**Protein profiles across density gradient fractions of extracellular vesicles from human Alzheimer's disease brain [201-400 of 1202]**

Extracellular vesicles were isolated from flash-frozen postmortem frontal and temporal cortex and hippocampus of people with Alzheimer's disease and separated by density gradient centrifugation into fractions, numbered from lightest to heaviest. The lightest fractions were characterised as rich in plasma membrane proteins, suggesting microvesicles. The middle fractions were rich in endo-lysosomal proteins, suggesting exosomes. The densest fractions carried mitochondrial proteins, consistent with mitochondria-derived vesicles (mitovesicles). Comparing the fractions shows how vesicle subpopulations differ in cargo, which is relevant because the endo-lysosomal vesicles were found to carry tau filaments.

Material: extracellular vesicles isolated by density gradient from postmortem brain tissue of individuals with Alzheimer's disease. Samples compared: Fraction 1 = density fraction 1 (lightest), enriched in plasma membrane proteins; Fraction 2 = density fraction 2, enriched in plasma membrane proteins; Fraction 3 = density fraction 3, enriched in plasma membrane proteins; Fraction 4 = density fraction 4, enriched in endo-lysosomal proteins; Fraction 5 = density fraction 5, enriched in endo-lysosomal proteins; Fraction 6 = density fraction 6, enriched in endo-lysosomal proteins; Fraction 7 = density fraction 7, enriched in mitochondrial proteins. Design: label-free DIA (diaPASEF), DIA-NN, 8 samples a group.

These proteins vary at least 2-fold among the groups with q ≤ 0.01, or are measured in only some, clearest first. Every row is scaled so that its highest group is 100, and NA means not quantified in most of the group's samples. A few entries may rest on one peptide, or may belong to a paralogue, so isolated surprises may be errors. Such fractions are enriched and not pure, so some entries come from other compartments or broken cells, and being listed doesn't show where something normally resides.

symbol	protein name	Fraction 1	Fraction 2	Fraction 3	Fraction 4	Fraction 5	Fraction 6	Fraction 7
CPNE5	Copine-5	100	78	53	32	27	22	25
SELENBP1	Methanethiol oxidase	100	95	74	43	32	25	29
RHOA	Transforming protein RhoA	100	95	77	47	33	23	23
PRDX3	Thioredoxin-dependent peroxide reductase, mitochondrial	19	20	23	19	21	32	100
PGK1	Phosphoglycerate kinase 1	100	82	66	41	32	22	21
NDRG4	Protein NDRG4	88	100	87	63	37	28	25
GDI2	Rab GDP dissociation inhibitor beta	100	80	63	43	31	27	29
MT2A/MT1E/MT1G/…	Metallothionein-2	100	96	82	60	49	33	26
GANAB	Neutral alpha-glucosidase AB	26	37	51	57	61	79	100
SERPINB1	Leukocyte elastase inhibitor	100	81	61	43	27	21	24
CTNNB1	Catenin beta-1	19	26	31	46	72	100	76
OXCT1	Succinyl-CoA:3-ketoacid coenzyme A transferase 1, mitochondrial	23	29	23	21	20	34	100
WDR37	WD repeat-containing protein 37	22	17	33	65	100	75	39
RAB8A	Ras-related protein Rab-8A	100	70	61	56	32	30	17
CNIH4	Protein cornichon homolog 4	14	35	41	34	60	68	100
BCAP31	B-cell receptor-associated protein 31	22	36	53	67	86	90	100
HBB	Hemoglobin subunit beta	100	84	56	40	31	24	29
PGM2L1	Glucose 1,6-bisphosphate synthase	100	84	61	48	40	26	28
ARHGAP1	Rho GTPase-activating protein 1	19	32	44	69	100	85	64
ABHD12	Lysophosphatidylserine lipase ABHD12	22	36	43	52	65	85	100
DDOST	Dolichyl-diphosphooligosaccharide--protein glycosyltransferase 48 kDa subunit	22	27	40	44	45	63	100
OGDH	2-oxoglutarate dehydrogenase complex component E1	33	25	23	21	23	32	100
BDH1	D-beta-hydroxybutyrate dehydrogenase, mitochondrial	17	29	34	34	35	51	100
ANK2	Ankyrin-2	26	28	39	75	100	78	52
VCP	Transitional endoplasmic reticulum ATPase	89	100	72	48	36	28	28
NCEH1	Neutral cholesterol ester hydrolase 1	23	37	51	50	65	96	100
RAP1B/RAP1A	Ras-related protein Rap-1b	98	100	75	44	35	29	26
AMER2	APC membrane recruitment protein 2	100	50	36	30	18	22	14
GDAP1	Ganglioside-induced differentiation-associated protein 1	19	33	30	34	40	49	100
RPN2	Dolichyl-diphosphooligosaccharide--protein glycosyltransferase subunit 2	20	37	45	47	52	74	100
MT3	Metallothionein-3	100	80	64	51	39	20	18
FABP5	Fatty acid-binding protein 5	100	88	76	49	34	26	26
PMP2	Myelin P2 protein	100	50	30	23	14	12	13
NUTF2	Nuclear transport factor 2	100	94	56	43	32	22	21
RAB14	Ras-related protein Rab-14	100	95	79	64	49	36	33
KIF2A	Kinesin-like protein KIF2A	16	21	35	69	100	81	64
PDHA1	Pyruvate dehydrogenase E1 component subunit alpha, somatic form, mitochondrial	20	22	20	17	21	32	100
ALPL	Alkaline phosphatase, tissue-nonspecific isozyme	100	88	72	56	24	24	23
MSMO1	Methylsterol monooxygenase 1	22	29	37	45	55	70	100
XPO1	Exportin-1	16	28	36	57	88	100	83
PGLS	6-phosphogluconolactonase	100	80	64	45	31	30	24
UBE2V2	Ubiquitin-conjugating enzyme E2 variant 2	100	80	52	37	26	19	21
MOG	Myelin-oligodendrocyte glycoprotein	100	69	42	28	21	24	32
MLC1	Membrane protein MLC1	13	44	51	62	73	94	100
POMGNT2	Protein O-linked-mannose beta-1,4-N-acetylglucosaminyltransferase 2	18	42	45	51	52	81	100
S100A10	Protein S100-A10	100	82	90	77	43	32	19
ATP6V1B1/ATP6V1B2	V-type proton ATPase subunit B, kidney isoform	68	100	78	52	43	30	20
NECTIN1	Nectin-1	100	65	49	32	21	22	27
IAH1	Isoamyl acetate-hydrolyzing esterase 1 homolog	100	67	50	34	23	16	17
DNM3	Dynamin-3	18	27	42	73	100	93	64
ANXA2	Annexin A2	100	100	81	49	33	30	28
PRKCB/PRKCA	Protein kinase C beta type	23	35	56	77	96	100	100
GSTO1	Glutathione S-transferase omega-1	100	93	70	49	36	28	25
DMXL2	DmX-like protein 2	24	30	45	77	100	77	53
SCAI	Protein SCAI	24	38	61	73	81	87	100
HAGH	Hydroxyacylglutathione hydrolase, mitochondrial	100	78	59	42	34	27	24
CKB	Creatine kinase B-type	15	23	37	63	90	100	77
ASPA	Aspartoacylase	100	64	52	33	24	19	22
AKR1B1	Aldo-keto reductase family 1 member B1	100	78	62	50	38	29	28
MYO5B/MYO5A	Unconventional myosin-Vb	15	24	36	59	100	66	49
LAP3	Cytosol aminopeptidase	100	70	57	39	29	24	26
SORD	Sorbitol dehydrogenase	100	70	54	39	28	24	23
C3	Complement C3	100	83	62	44	32	27	33
UBE2L3	Ubiquitin-conjugating enzyme E2 L3	100	85	67	42	32	24	24
CACNA2D3	Voltage-dependent calcium channel subunit alpha-2/delta-3	100	73	50	35	23	24	25
PNPO	Pyridoxine-5'-phosphate oxidase	100	71	57	46	34	22	24
NIPSNAP2	Protein NipSnap homolog 2	25	27	30	30	31	42	100
PRDX2	Peroxiredoxin-2	100	84	63	40	31	24	27
TALDO1	Transaldolase	100	98	71	45	33	26	34
CYRIB	CYFIP-related Rac1 interactor B	100	76	65	45	34	23	23
GSS	Glutathione synthetase	100	82	64	41	29	20	25
RAB5C	Ras-related protein Rab-5C	100	93	83	52	39	27	24
CTNNA2	Catenin alpha-2	23	27	33	55	84	100	80
CRYM	Ketimine reductase mu-crystallin	100	86	59	44	35	26	23
CDC42	Cell division control protein 42 homolog	100	90	66	37	30	25	23
GNAI1	Guanine nucleotide-binding protein G(i) subunit alpha-1	88	100	70	42	34	25	25
TAGLN2	Transgelin-2	100	88	74	53	40	31	27
EPB41L1	Band 4.1-like protein 1	17	26	43	72	100	86	60
ME1	NADP-dependent malic enzyme	100	90	65	49	34	25	28
ITGA1	Integrin alpha-1	95	100	75	49	26	24	26
GLTP	Glycolipid transfer protein	100	63	44	34	22	21	24
RRAS	Ras-related protein R-Ras	100	95	86	63	45	26	28
AGK	Acylglycerol kinase, mitochondrial	16	13	19	19	19	31	100
FKBP3	Peptidyl-prolyl cis-trans isomerase FKBP3	100	67	55	57	40	30	26
DPYSL3	Dihydropyrimidinase-related protein 3	100	88	68	48	36	29	29
PIP4K2C	Phosphatidylinositol 5-phosphate 4-kinase type-2 gamma	22	36	53	65	73	78	100
ERP44	Endoplasmic reticulum resident protein 44	25	33	40	50	63	81	100
GNB1	Guanine nucleotide-binding protein G(I)/G(S)/G(T) subunit beta-1	100	81	58	44	35	26	27
GAD2	Glutamate decarboxylase 2	21	29	39	75	95	100	73
NME1/NME2	Nucleoside diphosphate kinase A	100	66	57	36	23	21	22
TPPP3	Tubulin polymerization-promoting protein family member 3	97	100	66	52	32	25	21
NUDT5	ADP-sugar pyrophosphatase	100	74	62	46	32	22	28
CDS2	Phosphatidate cytidylyltransferase 2	21	31	45	73	100	86	77
GMDS	GDP-mannose 4,6 dehydratase	100	83	62	47	35	21	20
CNPY2	Protein canopy homolog 2	21	40	62	66	67	94	100
PRXL2A	Peroxiredoxin-like 2A	21	36	41	39	44	67	100
MAP4K4/MINK1/TNIK	Mitogen-activated protein kinase kinase kinase kinase 4	25	37	49	63	71	95	100
ATL1	Atlastin-1	19	26	41	72	100	83	64
SBF1	Myotubularin-related protein 5	21	23	43	77	100	90	63
PSMB3	Proteasome subunit beta type-3	100	87	68	41	31	28	24
RAP2A/RAP2B/RAP2C	Ras-related protein Rap-2a	100	89	64	40	37	32	29
SPCS2	Signal peptidase complex subunit 2	23	34	50	57	64	82	100
TMX4	Thioredoxin-related transmembrane protein 4	23	38	53	59	76	100	95
IDH3B	Isocitrate dehydrogenase [NAD] subunit beta, mitochondrial	33	24	22	25	22	33	100
PSMA1	Proteasome subunit alpha type-1	100	88	67	46	36	23	26
RAB5B	Ras-related protein Rab-5B	91	100	72	46	38	28	25
AHCY	Adenosylhomocysteinase	100	78	63	41	29	25	29
ATP6V1B2	V-type proton ATPase subunit B, brain isoform	71	100	85	60	53	35	25
ILVBL	2-hydroxyacyl-CoA lyase 2	25	41	57	60	60	87	100
PRDX1	Peroxiredoxin-1	100	86	67	48	34	29	29
RUFY3	Protein RUFY3	21	24	36	71	100	97	66
GPD1	Glycerol-3-phosphate dehydrogenase [NAD(+)], cytoplasmic	100	79	64	47	34	25	27
NPEPPS	Puromycin-sensitive aminopeptidase	100	80	66	50	39	34	35
RAB7A	Ras-related protein Rab-7a	88	100	82	56	42	37	30
MAP4	Microtubule-associated protein 4	100	77	54	44	39	24	22
RAP1A	Ras-related protein Rap-1A	100	78	75	48	31	25	24
CKMT1A/CKMT2	Creatine kinase U-type, mitochondrial	24	39	29	20	22	37	100
MT1F	Metallothionein-1F	100	86	60	50	33	31	14
ALAD	Delta-aminolevulinic acid dehydratase	100	74	60	41	33	26	30
CXADR	Coxsackievirus and adenovirus receptor	87	100	64	39	28	31	33
DNAJA2	DnaJ homolog subfamily A member 2	23	24	41	66	84	100	67
BCAP29	B-cell receptor-associated protein 29	21	38	59	62	73	87	100
HDGFL3	Hepatoma-derived growth factor-related protein 3	100	100	69	46	31	18	20
TMED9	Transmembrane emp24 domain-containing protein 9	23	44	53	59	58	84	100
SERPINB6	Serpin B6	99	100	69	48	34	29	32
ALDOC	Fructose-bisphosphate aldolase C	100	87	69	49	36	32	35
KCTD12	BTB/POZ domain-containing protein KCTD12	100	91	91	66	50	40	30
IDH3G	Isocitrate dehydrogenase [NAD] subunit gamma, mitochondrial	44	22	22	22	23	32	100
RAB2A/RAB2B	Ras-related protein Rab-2A	91	100	75	51	38	30	29
GDI1	Rab GDP dissociation inhibitor alpha	100	96	75	46	35	31	33
BLMH	Bleomycin hydrolase	100	75	61	47	36	33	21
RAB1B	Ras-related protein Rab-1B	93	100	81	43	34	27	24
SARS1	Serine--tRNA ligase, cytoplasmic	100	67	58	43	33	29	24
CDIPT	CDP-diacylglycerol--inositol 3-phosphatidyltransferase	23	47	57	63	67	89	100
RALB	Ras-related protein Ral-B	100	88	87	48	40	28	23
MDH1	Malate dehydrogenase, cytoplasmic	100	92	61	41	28	23	23
PFKP	ATP-dependent 6-phosphofructokinase, platelet type	23	32	53	79	100	90	73
DDT	D-dopachrome decarboxylase	100	87	69	49	39	33	30
RAC3/RAC1	Ras-related C3 botulinum toxin substrate 3	100	92	64	38	31	20	19
ADH5	Alcohol dehydrogenase class-3	100	83	65	41	33	26	27
ATP6V1A	V-type proton ATPase catalytic subunit A	70	100	86	63	51	37	29
DPYSL2	Dihydropyrimidinase-related protein 2	100	92	65	46	39	29	31
FLOT1	Flotillin-1	89	100	77	55	45	35	28
HPCAL1/NCALD/HPCA	Hippocalcin-like protein 1	100	67	57	48	45	33	28
HRAS	GTPase HRas	89	100	91	45	32	25	19
PI4KA	Phosphatidylinositol 4-kinase alpha	27	34	51	78	100	87	63
SURF4	Surfeit locus protein 4	17	43	49	47	58	84	100
ATP2B2	Plasma membrane calcium-transporting ATPase 2	82	100	81	53	41	33	37
GLOD4	Glyoxalase domain-containing protein 4	100	94	66	44	32	24	28
TUBAL3/TUBA4A	Tubulin alpha chain-like 3	27	52	64	74	100	89	87
PEPD	Xaa-Pro dipeptidase	100	93	78	53	37	30	34
FGB	Fibrinogen beta chain	100	72	61	38	27	32	46
RAB8B	Ras-related protein Rab-8B	99	100	82	67	39	31	27
GNG3	Guanine nucleotide-binding protein G(I)/G(S)/G(O) subunit gamma-3	100	76	49	31	26	19	27
FAH	Fumarylacetoacetase	100	78	62	47	35	24	24
B3GLCT	Beta-1,3-glucosyltransferase	25	35	43	52	60	75	100
CCNY	Cyclin-Y	100	84	59	47	40	28	30
PPIB	Peptidyl-prolyl cis-trans isomerase B	27	45	58	60	61	86	100
PGD	6-phosphogluconate dehydrogenase, decarboxylating	100	97	76	50	41	34	31
EPB41/EPB41L3	Protein 4.1	16	22	29	76	100	65	32
PCYOX1	Prenylcysteine oxidase 1	30	48	54	54	57	80	100
MAP2K4	Dual specificity mitogen-activated protein kinase kinase 4	15	23	37	67	100	86	53
RFTN2	Raftlin-2	74	87	100	84	61	43	26
CAND1	Cullin-associated NEDD8-dissociated protein 1	99	100	82	58	46	34	34
SLC14A1	Urea transporter 1	17	70	80	60	54	80	100
GJB6	Gap junction beta-6 protein	22	34	71	83	100	88	87
GSTP1	Glutathione S-transferase P	100	97	76	56	40	35	34
DYNC1H1	Cytoplasmic dynein 1 heavy chain 1	35	41	56	82	100	95	83
MPI	Mannose-6-phosphate isomerase	100	65	68	55	44	31	23
LRP1	Prolow-density lipoprotein receptor-related protein 1	30	74	100	86	61	52	45
GNG7	Guanine nucleotide-binding protein G(I)/G(S)/G(O) subunit gamma-7	100	41	23	17	16	13	17
RAC2/RAC3/RAC1	Ras-related C3 botulinum toxin substrate 2	90	100	75	40	35	24	23
SYT3	Synaptotagmin-3	100	97	73	52	35	37	39
NCS1	Neuronal calcium sensor 1	96	100	70	40	33	34	46
ANXA5	Annexin A5	100	93	79	56	37	35	40
PDHB	Pyruvate dehydrogenase E1 component subunit beta, mitochondrial	24	24	21	17	18	28	100
LMAN2	Vesicular integral-membrane protein VIP36	24	46	64	54	62	78	100
SCCPDH	Saccharopine dehydrogenase-like oxidoreductase	22	33	35	29	33	49	100
ANO6	Anoctamin-6	28	58	75	66	65	76	100
GNG12	Guanine nucleotide-binding protein G(I)/G(S)/G(O) subunit gamma-12	100	67	60	55	34	35	23
PDIA6	Protein disulfide-isomerase A6	24	47	46	46	46	71	100
NEU3	Sialidase-3	100	58	49	36	26	26	27
RTN4	Reticulon-4	25	33	46	69	100	85	67
IGSF21	Immunoglobulin superfamily member 21	100	81	57	37	29	29	30
CRMP1/DPYSL3/DPYSL2	Dihydropyrimidinase-related protein 1	100	71	59	45	36	26	27
FLOT2	Flotillin-2	83	100	83	57	48	41	30
ALDH3A2	Aldehyde dehydrogenase family 3 member A2	21	38	51	52	60	85	100
COTL1	Coactosin-like protein	100	90	76	50	44	34	25
METAP2	Methionine aminopeptidase 2	100	64	53	43	29	26	24
HSPA4	Heat shock 70 kDa protein 4	100	95	84	55	40	33	31
SYT11	Synaptotagmin-11	20	53	100	97	78	64	41
PSMB4	Proteasome subunit beta type-4	83	100	76	49	33	28	23
ERP29	Endoplasmic reticulum resident protein 29	19	42	49	43	47	76	100
GYG1	Glycogenin-1	100	80	60	47	30	31	30
PTGES3	Prostaglandin E synthase 3	19	24	42	71	100	83	71
PIP4K2B	Phosphatidylinositol 5-phosphate 4-kinase type-2 beta	21	43	62	78	100	95	100
RAB31	Ras-related protein Rab-31	19	25	42	67	100	99	65
PPAT	Amidophosphoribosyltransferase	100	78	67	45	38	27	30
THOP1	Thimet oligopeptidase	100	78	63	44	33	29	23
CPNE9/CPNE5	Copine-9	100	60	51	38	26	27	21